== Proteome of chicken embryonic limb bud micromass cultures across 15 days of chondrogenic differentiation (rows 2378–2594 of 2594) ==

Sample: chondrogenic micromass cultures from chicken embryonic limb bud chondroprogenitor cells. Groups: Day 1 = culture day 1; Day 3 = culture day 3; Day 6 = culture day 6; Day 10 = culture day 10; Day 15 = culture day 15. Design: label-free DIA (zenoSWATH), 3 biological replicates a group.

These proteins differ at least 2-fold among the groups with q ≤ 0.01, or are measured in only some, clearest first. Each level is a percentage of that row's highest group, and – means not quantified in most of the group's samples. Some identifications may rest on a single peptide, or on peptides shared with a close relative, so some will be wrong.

symbol,accession,protein,Day 1,Day 3,Day 6,Day 10,Day 15
OSBPL2,A0A3Q2UG39,Oxysterol-binding protein,46,77,100,62,91
MRPL22,A0A3Q2U7J1,"39S ribosomal protein L22, mitochondrial",100,88,94,87,47
RCJMB04_12d24,Q5ZK94,WD_REPEATS_REGION domain-containing protein,93,56,43,35,100
DDX20,F1P5C0,RNA helicase,100,58,44,54,47
USP48,A0A1D5P1U8,Ubiquitinyl hydrolase 1,100,89,64,45,–
LOC107049913,A0A3Q2TX98,Uncharacterized protein,100,–,35,–,–
NR2C2AP,R4GFZ9,Uncharacterized protein,44,81,77,98,100
ENTPD2,A0A1D5PS27,Ectonucleoside triphosphate diphosphohydrolase 2,–,48,100,61,–
LOC100857197,F1P4U8,Uncharacterized protein,91,58,50,100,96
CGGBP1,A0A1D5NUG1,Uncharacterized protein,100,69,43,–,–
TMEM70,A0A1D5PQ60,"Transmembrane protein 70, mitochondrial",100,70,67,40,42
MPHOSPH10,F1NC78,U3 small nucleolar ribonucleoprotein protein MPP10,100,41,46,46,–
BICD1,E1C2N3,Uncharacterized protein,100,86,65,58,44
REM1,A0A1L1RSF2,Uncharacterized protein,44,55,85,100,73
AGPAT2,E1BTF7,1-acyl-sn-glycerol-3-phosphate acyltransferase,43,74,41,87,100
INPP5B,A0A1D5PXF3,Phosphoinositide 5-phosphatase,49,91,89,100,100
LAS1L,A0A1D5PWB6,Uncharacterized protein,86,100,84,50,48
ARL15,A0A1D5P8X0,Uncharacterized protein,100,42,61,53,–
PIK3C2A,A0A1D5PQ64,Phosphatidylinositol-4-phosphate 3-kinase,75,100,68,38,46
KIF23,A0A1D5PDE8,Kinesin-like protein,100,57,45,55,–
FAAHL,F1NQ46,Amidase domain-containing protein,91,64,100,81,49
MED24,H9L063,Mediator complex subunit 24,100,82,60,45,43
REPS1,A0A3Q2UIG5,Uncharacterized protein,100,38,51,–,–
HLCS,A0A3Q3AT35,BPL/LPL catalytic domain-containing protein,59,100,65,57,40
PARN,Q5ZJ72,Poly(A)-specific ribonuclease PARN,100,84,73,49,48
LYRM7,A0A1D5PQS9,Uncharacterized protein,100,39,–,–,72
TMOD3,Q5ZLY3,Uncharacterized protein,100,47,41,54,67
BIRC6,A0A1D5PJN1,UBC core domain-containing protein,100,99,75,66,46
TIMM23B,E1BR29,Mitochondrial import inner membrane translocase subunit TIM23,100,72,76,50,69
TEX30,E1BSM0,Uncharacterized protein,60,100,89,48,58
CPEB2,A0A1D5P1V7,Uncharacterized protein,–,44,37,100,84
ERMP1,E1C3Q6,Peptidase_M28 domain-containing protein,47,60,100,91,92
Q8QGE8,Q8QGE8,Core-binding factor beta,100,37,–,70,52
CCDC59,R4GL69,Uncharacterized protein,100,52,40,57,57
SFXN5,E1BRX4,Sidoreflexin,100,74,65,44,–
SMPDL3B,F1N9C4,Acid sphingomyelinase-like phosphodiesterase,–,44,88,80,100
MYL3,F1P5V6,Uncharacterized protein,99,49,70,84,100
TMEM53,A0A1L1RPU6,Uncharacterized protein,47,54,59,92,100
FADS1,E7EDS8,Cytochrome b5 heme-binding domain-containing protein,90,100,51,45,–
UCK1,F1NMM9,Uridine-cytidine kinase,100,69,45,50,78
PTER,E1BWG7,Parathion hydrolase-related protein,43,70,90,100,78
ELAVL4,A0A1L1RYB9,ELAV-like protein,100,79,47,–,47
KIRREL,A0A1D5PQ46,Kin of IRRE-like protein 1,87,100,68,73,43
FAM193B,A0A1D5P4I8,FAM193_C domain-containing protein,100,38,–,–,–
TMF1,F1NHB9,TMF_TATA_bd domain-containing protein,47,52,56,100,90
SYNGR1,E1BV06,Synaptogyrin,36,57,70,100,73
CNEP1R1,A0A1D5PB80,Nuclear envelope phosphatase-regulatory subunit 1,90,47,74,99,100
RPLP2,A0A1D5PMT8,60S acidic ribosomal protein P2,100,51,47,50,66
IGFBP7,A0A1D5NUQ7,Uncharacterized protein,49,71,100,–,–
EXOSC3,F1NWK4,Ribosomal RNA-processing protein 40,100,71,47,49,64
TACC3,A0A1D5PMU3,TACC_C domain-containing protein,100,63,39,87,73
Q8UVD3,Q8UVD3,Paired-related homeobox,39,100,–,–,–
POC1A,A0A1D5NZQ8,WD_REPEATS_REGION domain-containing protein,100,93,73,71,45
FBXO21,F1NDZ7,YccV-like domain-containing protein,77,100,85,52,45
PDPR,F1NG59,Uncharacterized protein,50,72,100,87,76
ZNF516,A0A1D5P7I8,Uncharacterized protein,100,43,–,–,–
ACOT8,E1BVK8,Uncharacterized protein,76,61,41,70,100
SLC4A7,A0A3Q2U827,Anion exchange protein,48,58,54,100,71
VPS25,A0A1D5NW43,ESCRT-II complex subunit VPS25,100,49,56,80,76
SPEN,A0A1D5P140,Uncharacterized protein,100,63,78,50,48
GGH,A0A1D5P167,Folate gamma-glutamyl hydrolase,55,85,100,62,44
TOM1L2,A0A3Q2TXR5,Uncharacterized protein,100,61,65,62,45
FAM134A,A0A1D5PQL9,Uncharacterized protein,80,37,64,63,100
GGCT,A0A1D5NZ10,Gamma-glutamylcyclotransferase,52,100,53,80,37
FAM49B,A0A1D5PZ00,DUF1394 domain-containing protein,100,51,60,48,54
F1NNM3,F1NNM3,EEF1A lysine and N-terminal methyltransferase,100,99,65,63,39
EPS15,F1NLF0,Uncharacterized protein,100,45,40,61,45
A0A3Q2U4V7,A0A3Q2U4V7,Carbohydrate sulfotransferase,92,100,92,87,48
F1P5H3,F1P5H3,SDE2 telomere maintenance homolog,100,49,37,–,–
MCUR1,E1BZ36,Uncharacterized protein,100,56,46,50,65
ATXN10,A0A1D5PLC3,Ataxin-10,100,51,47,38,–
DDO,E1C9D0,DAO domain-containing protein,–,–,45,57,100
GCHFR,A0A1D5PZT4,GTP cyclohydrolase 1 feedback regulatory protein,–,49,67,100,85
UBE2S,A0A3Q2U098,UBC core domain-containing protein,100,40,–,–,–
FAM213A,A0A1D5PW05,Peroxiredoxin-like 2 activated in M-CSF stimulated monocytes,71,45,55,43,100
PGLS,Q5ZJY1,6-phosphogluconolactonase,100,78,49,84,100
LECT1,F1NXH7,BRICHOS domain-containing protein,88,43,46,100,–
SPTLC2,Q5ZJ96,Aminotran_1_2 domain-containing protein,100,84,65,64,43
PFKFB4L,A0A1D5NVH6,6-phosphofructo-2-kinase,100,87,61,82,43
HSD11B1a,A0A3Q2TT60,Uncharacterized protein,–,44,84,76,100
COL3A1,A0A1D5PE57,Collagen alpha-1(III) chain,64,90,100,43,–
NEDD1,Q5F3W8,WD_REPEATS_REGION domain-containing protein,50,81,87,100,78
VEZF1,F1NQY0,Uncharacterized protein,69,100,94,51,50
RNFT1,A0A1D5P7Z6,RING-type domain-containing protein,–,47,84,100,–
PGS1,A0A452J7R5,CDP-diacylglycerol--glycerol-3-phosphate 3-phosphatidyltransferase,45,81,64,60,100
PGM2L1,A0A1D5NUN2,Uncharacterized protein,57,100,63,55,45
SE21Q1b,Q03853,"Capsid protein p27, alternate cleaved 1",100,65,47,–,–
KIDINS220,E1BYB2,ANK_REP_REGION domain-containing protein,100,53,42,63,39
PDE12,A0A3Q2UIK2,Endo/exonuclease/phosphatase domain-containing protein,100,70,45,61,79
FAM171A1,A0A3Q3AN52,Uncharacterized protein,77,92,100,47,–
ALG9,E1C456,Mannosyltransferase,44,66,100,91,84
UBE2Z,E1BQ87,UBC core domain-containing protein,50,86,80,94,100
STAM,A0A1D5NTC8,Uncharacterized protein,100,64,74,39,91
NKTR,A0A1D5PD89,PPIase cyclophilin-type domain-containing protein,100,70,56,50,58
PAOX,F1NJV1,Amino_oxidase domain-containing protein,44,88,88,90,100
NID2,A0A3Q2TSW8,Uncharacterized protein,100,70,59,48,–
METTL5,F1NZ60,MTS domain-containing protein,100,94,39,–,–
SCAF11,A0A1D5PYN0,RING-type domain-containing protein,100,–,47,–,–
RNF214,A0A1D5P3Z9,RING-type domain-containing protein,46,70,100,90,91
UBE2G2,E1C9E7,UBC core domain-containing protein,100,41,39,40,57
CYTH3,A0A3Q2U511,Uncharacterized protein,100,98,77,83,50
FIGNL1,Q5ZMI9,Vesicle-fusing ATPase,100,50,55,70,69
ERH,F1NHW3,Enhancer of rudimentary homolog,100,67,78,45,52
CHTF18,A0A1D5NV95,AAA domain-containing protein,100,62,42,–,–
C9ORF58,X2J6L4,Allograft inflammatory factor 1-like protein,100,96,48,53,–
BRD2,F1NS89,Uncharacterized protein,100,46,43,43,52
TIMM10B,A0A1D5PN84,zf-Tim10_DDP domain-containing protein,100,57,62,77,41
ANAPC7,E1C8I2,TPR_REGION domain-containing protein,100,82,40,51,–
COPS7A,Q5ZJA1,PCI domain-containing protein,93,44,100,85,82
HMGCR,E1C420,3-hydroxy-3-methylglutaryl coenzyme A reductase,99,100,–,70,41
SP3,A0A1D5PVX7,Transcription factor Sp3,100,45,–,42,–
PARD3,A0A1D5P087,Uncharacterized protein,85,100,87,62,49
CDKN2AIP,E1C4G6,Uncharacterized protein,100,53,60,44,42
PRRC2B,A0A3Q2UAD0,BAT2_N domain-containing protein,92,95,49,100,64
SNTA1,A0A1D5NUR5,Uncharacterized protein,66,49,61,100,48
ZWILCH,E1C3T8,Protein zwilch homolog,100,42,61,–,–
PIAS2,Q5ZIN4,Uncharacterized protein,96,100,46,–,–
MRPL40,A0A3Q2UBI9,Uncharacterized protein,100,72,47,76,72
CENPK,F1NAR9,Centromere protein K,100,45,–,–,–
SNF8,E1BZH7,Vacuolar-sorting protein SNF8,100,44,46,67,67
MRPS18C,F1NCZ4,Uncharacterized protein,100,78,78,59,50
POLE4,A0A1D5NY53,CBFD_NFYB_HMF domain-containing protein,100,–,43,–,–
SERHL,F1NJK4,AB hydrolase-1 domain-containing protein,100,49,44,45,–
LOC420807,A0A1D5PWR3,Uncharacterized protein,57,100,78,54,49
NUP210,F1NZB4,Uncharacterized protein,43,–,64,–,100
MOCS3,E1C3M4,Adenylyltransferase and sulfurtransferase MOCS3,100,50,55,43,56
NEO1,A0A1D5PBD3,Uncharacterized protein,57,93,64,100,45
PQLC1,A0A3Q2U1K3,Solute carrier family 66 member 2,47,48,68,86,100
QARS,A0A1D5PUZ2,Glutaminyl-tRNA synthetase,100,56,65,42,86
CETN1,F1NM71,Uncharacterized protein,79,100,71,42,52
MTMR8,F1NS41,Phosphatidylinositol-3-phosphate phosphatase,95,100,74,44,–
CAMK1D,A0A1D5P814,Protein kinase domain-containing protein,47,57,100,71,64
CHPF2,A0A1L1RW56,Hexosyltransferase,49,61,100,78,95
SCAMP3,A0A1D5PCG3,Secretory carrier-associated membrane protein,100,42,48,62,88
TRUB1,A0A1D5PW26,TruB_N domain-containing protein,75,100,57,63,44
DNMT3B,A0A3Q3A961,DNA (cytosine-5-)-methyltransferase,100,56,–,–,–
CBWD1,Q5ZK54,CobW C-terminal domain-containing protein,100,72,44,97,–
EPHB3,F1NIS8,Receptor protein-tyrosine kinase,100,99,73,63,45
RCJMB04_4j14,Q5ZLW5,Ribosomal protein S6 kinase,100,59,49,–,–
BBS9,A0A3Q3AST7,Uncharacterized protein,48,100,84,70,–
CHODL,A0A1D5PE10,C-type lectin domain-containing protein,–,48,100,–,–
LARP4B,F1P1X0,HTH La-type RNA-binding domain-containing protein,100,65,49,56,52
BPHL,A0A1D5PYU9,Uncharacterized protein,46,50,100,97,97
MLYCD,F1NTR0,Uncharacterized protein,43,65,50,100,–
NYGGF4,A0A0S1NEP4,NYGGF4 protein,–,–,100,52,43
C3VQ53,C3VQ53,Beta-actin,–,47,77,100,88
MCAT,A0A1D5PZK7,PKS_AT domain-containing protein,100,63,62,50,70
NRIP2,F1NA88,Asp_protease domain-containing protein,–,46,92,100,–
POP4,A0A1D5P962,Ribonuclease P protein subunit p29,100,77,46,56,44
MEF2A,A0A1D5P4J1,MADS-box domain-containing protein,45,51,57,100,68
ARFGEF2,E1BVQ3,SEC7 domain-containing protein,50,80,78,100,72
FZ2,Q6WJ01,Frizzled-2,74,87,100,49,–
PRMT9,A0A3Q2U5C0,TPR_REGION domain-containing protein,100,74,46,47,55
R4GG44,R4GG44,"Leucine rich repeat, Ig-like and transmembrane domains 3",27,–,–,–,100
A0A3Q2TSE9,A0A3Q2TSE9,Thioredoxin interacting protein,100,49,64,93,–
RMND1,E1BQW2,DUF155 domain-containing protein,50,57,86,85,100
A0A1D5PRQ1,A0A1D5PRQ1,Pseudouridine synthase,100,87,60,68,49
HMG20B,R4GGQ7,HMG box domain-containing protein,100,93,66,52,44
NAA20,E1C474,N-acetyltransferase domain-containing protein,100,74,46,76,59
RPRD2,A0A1D5P736,CID domain-containing protein,100,58,50,45,–
SETDB1,H9L3I9,Uncharacterized protein,100,90,60,44,–
ZNF384,A0A1D5P0E4,Uncharacterized protein,50,73,100,65,65
RABGGTA,A0A3Q2TST5,Geranylgeranyl transferase type-2 subunit alpha,100,92,69,83,48
A0A3Q3B0J0,A0A3Q3B0J0,Uncharacterized protein,100,76,44,63,48
F1NEV6,F1NEV6,GCFC domain-containing protein,100,49,–,–,–
CDC16,Q5ZIZ9,TPR_REGION domain-containing protein,100,61,57,48,–
NEK7,Q5F3P1,Protein kinase domain-containing protein,50,70,90,100,81
TTC38L,A0A1D5P2V1,Tetratricopeptide repeat protein 38,47,62,100,49,48
TBC1D24,A0A1D5P4W1,TBC1 domain family member 24,86,100,70,44,68
MFSD5,A0A1D5PLZ5,Major facilitator superfamily domain-containing protein 5,50,71,90,99,100
MORF4L2,F1P0X1,MRG domain-containing protein,100,98,75,48,–
ARHGAP11B,E1C7L7,Rho-GAP domain-containing protein,100,–,83,47,–
ANKHD1,E1BXT7,ANK_REP_REGION domain-containing protein,100,80,60,50,55
ERAL1,A0A1D5PYY5,ERA-like protein 1,100,74,52,56,48
TFB1M,E1BWX0,rRNA adenine N(6)-methyltransferase,100,93,77,47,70
ORMDL3,R4GJY1,ORM1-like protein,70,100,98,64,48
ATP6V0D1,E1BVF8,V-type proton ATPase subunit,100,50,69,75,95
FGD3,A0A1D5NVP9,Uncharacterized protein,100,54,54,70,47
ZNF318,A0A1D5PHD3,C2H2-type domain-containing protein,100,46,–,47,–
LIMS2,A0A3Q2UDJ5,Uncharacterized protein,48,52,51,70,100
LOC776273,A0A1D5PER6,"1-phosphatidylinositol 4,5-bisphosphate phosphodiesterase gamma",93,100,49,84,90
VASH1,A0A1D5PWX6,Uncharacterized protein,83,100,47,–,–
MFAP1,R4GGG5,Microfibrillar-associated protein 1,100,66,–,49,51
SPOUT1,F1NK46,Uncharacterized protein,100,67,48,63,74
GGPS1,A0A1D5NWX3,Uncharacterized protein,100,49,53,96,72
A0A3Q2U0Y0,A0A3Q2U0Y0,DNA-directed RNA polymerase,100,49,55,–,–
EBF3,A0A1D5PHG6,IPT/TIG domain-containing protein,100,69,51,–,–
ROR1,A0SVH2,Receptor tyrosine kinase-like orphan receptor 2,100,51,60,48,–
GOLGA5,E1C947,Golgin subfamily A member 5,91,56,49,100,86
HELZ,R4GME5,C3H1-type domain-containing protein,59,100,73,79,49
WDTC1,A0A3Q2UEB8,Uncharacterized protein,100,89,72,79,50
NDUFB1,Q8JFB1,Complex I-MNLL,100,60,80,53,–
YAP1,A0A1D5PM63,Transcriptional coactivator YAP1,65,84,100,58,–
CRH,Q703P0,Corticotropin releasing hormone,–,100,69,69,83
SPAG17,A0A1D5NW78,Uncharacterized protein,–,68,93,100,90
CYP4V2,E1BYW5,Uncharacterized protein,–,–,67,86,100
E1C5Z3,E1C5Z3,Uncharacterized protein,–,91,63,78,100
LOC772080,A0A1D5PA18,IF rod domain-containing protein,–,–,–,73,100
A0A3Q3A948,A0A3Q3A948,Uncharacterized protein,–,90,100,–,–
A0A3Q2UMA0,A0A3Q2UMA0,HEAT repeat-containing protein 1,100,78,–,–,–
LOC100857659,A0A1L1RN23,IF rod domain-containing protein,–,–,–,100,95
TMPO,F1NZS9,Uncharacterized protein,100,–,–,–,–
MCRIP1,A0A3Q2UBG3,Mapk-regulated corepressor-interacting protein 1,100,–,–,–,–
Q9DGN8,Q9DGN8,Actin-associated protein palladin,100,–,–,–,–
UBQLN1,A0A1D5P624,Uncharacterized protein,100,–,–,–,–
HN1L,F1P0P0,Uncharacterized protein,100,–,–,–,–
Q90831,Q90831,Transitin,100,–,–,–,–
RBP7,E1C0M1,FABP domain-containing protein,–,–,–,–,100
MBIP,E1C4M8,Uncharacterized protein,100,–,–,–,–
CXXC5,F1NCW6,CXXC-type domain-containing protein,100,–,–,–,–
CHMP5,E1BSI4,Uncharacterized protein,100,–,–,–,–
COL22A1,A0A1D5PYQ9,VWFA domain-containing protein,–,–,–,100,–
C8H1orf52,A0A1L1RX99,Uncharacterized protein,100,–,–,–,–
UBE2J2,E1BZ66,UBC core domain-containing protein,100,–,–,–,–
LOC107056600,E1C8U1,Nucleoporin NUP53,100,–,–,–,–
IPO4,A0A1D5P9D4,Uncharacterized protein,100,–,–,–,–
Q6SVA7,Q6SVA7,DMRT1 isoform d,100,–,–,–,–